# Polar metabolites (HILIC negative mode) in suspended particles through depth profiles of the eastern tropical North Pacific oxygen deficient zone and the North Pacific Gyre

Seawater from many depths was filtered to collect suspended particles, which consist largely of plankton and bacteria. Sampling covered a coastal and an offshore station in the eastern tropical North Pacific oxygen deficient zone and an oxygenated station in the North Pacific Gyre. In an oxygen deficient zone, oxygen falls to undetectable levels below a sharp oxycline, and distinct microbial communities live there. Acidic polar metabolites such as organic acids, sugars and sulfonates were measured by hydrophilic interaction chromatography-mass spectrometry in negative ion mode.

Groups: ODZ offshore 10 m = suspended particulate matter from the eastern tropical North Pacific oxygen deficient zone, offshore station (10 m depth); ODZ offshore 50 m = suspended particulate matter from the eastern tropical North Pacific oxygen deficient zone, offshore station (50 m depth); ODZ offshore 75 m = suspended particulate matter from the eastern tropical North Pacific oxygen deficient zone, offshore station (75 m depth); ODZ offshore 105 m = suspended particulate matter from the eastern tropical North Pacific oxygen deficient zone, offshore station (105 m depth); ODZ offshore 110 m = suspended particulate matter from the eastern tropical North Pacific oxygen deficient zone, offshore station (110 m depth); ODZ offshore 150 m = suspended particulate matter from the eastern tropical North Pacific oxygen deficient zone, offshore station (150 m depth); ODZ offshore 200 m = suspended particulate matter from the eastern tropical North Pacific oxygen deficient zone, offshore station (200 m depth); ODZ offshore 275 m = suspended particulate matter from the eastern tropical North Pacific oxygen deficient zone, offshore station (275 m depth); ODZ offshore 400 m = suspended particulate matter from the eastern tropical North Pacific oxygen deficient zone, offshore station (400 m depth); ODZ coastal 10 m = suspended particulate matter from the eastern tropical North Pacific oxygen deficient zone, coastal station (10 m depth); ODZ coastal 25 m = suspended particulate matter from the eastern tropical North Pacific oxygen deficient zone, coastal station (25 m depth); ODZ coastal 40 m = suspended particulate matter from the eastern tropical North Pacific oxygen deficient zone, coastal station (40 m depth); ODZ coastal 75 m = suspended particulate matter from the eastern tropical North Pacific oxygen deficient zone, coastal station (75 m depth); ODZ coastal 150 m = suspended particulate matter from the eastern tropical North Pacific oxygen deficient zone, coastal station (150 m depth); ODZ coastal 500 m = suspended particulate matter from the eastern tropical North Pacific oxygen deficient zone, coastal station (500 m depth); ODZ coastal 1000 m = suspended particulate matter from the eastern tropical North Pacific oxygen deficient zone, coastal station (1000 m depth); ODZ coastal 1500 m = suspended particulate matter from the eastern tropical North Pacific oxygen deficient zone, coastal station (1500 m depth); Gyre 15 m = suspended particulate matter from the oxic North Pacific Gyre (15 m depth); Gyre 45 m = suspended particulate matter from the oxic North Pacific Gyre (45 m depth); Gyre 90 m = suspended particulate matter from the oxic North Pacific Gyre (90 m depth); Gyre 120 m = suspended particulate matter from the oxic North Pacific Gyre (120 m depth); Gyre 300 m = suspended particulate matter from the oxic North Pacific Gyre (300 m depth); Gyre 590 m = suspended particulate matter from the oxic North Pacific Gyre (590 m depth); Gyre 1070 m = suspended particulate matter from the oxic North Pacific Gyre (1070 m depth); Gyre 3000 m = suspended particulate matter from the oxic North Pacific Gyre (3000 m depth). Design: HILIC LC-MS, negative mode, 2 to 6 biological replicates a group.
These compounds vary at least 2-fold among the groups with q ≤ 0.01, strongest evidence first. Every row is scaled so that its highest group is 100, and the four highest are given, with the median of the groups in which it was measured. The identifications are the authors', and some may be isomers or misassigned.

Taurine: ODZ coastal 10 m (100), ODZ coastal 25 m (61), ODZ offshore 50 m (18), ODZ coastal 40 m (18), median of 25 (2); Sucrose: ODZ coastal 10 m (100), ODZ coastal 75 m (58), ODZ offshore 50 m (53), ODZ offshore 10 m (49), median of 25 (8); Isethionic acid: ODZ coastal 10 m (100), Gyre 90 m (96), ODZ offshore 50 m (75), ODZ coastal 25 m (38), median of 25 (<1); Malic acid: ODZ coastal 25 m (100), ODZ coastal 10 m (80), ODZ offshore 50 m (39), ODZ coastal 40 m (23), median of 25 (9); Succinic acid: ODZ coastal 10 m (100), ODZ coastal 25 m (71), ODZ coastal 75 m (51), Gyre 90 m (44), median of 25 (31); Oxalic acid: ODZ coastal 25 m (100), ODZ coastal 1000 m (51), Gyre 120 m (48), Gyre 3000 m (47), median of 25 (23).

The metabolites that vary most all peak in the productive coastal surface waters at 10–25 m. These include the sulfur compounds taurine and isethionic acid, the disaccharide sucrose and the organic acids malate, succinate and oxalate. Values are per volume of seawater, so these peaks partly reflect the greater particle biomass of coastal surface water.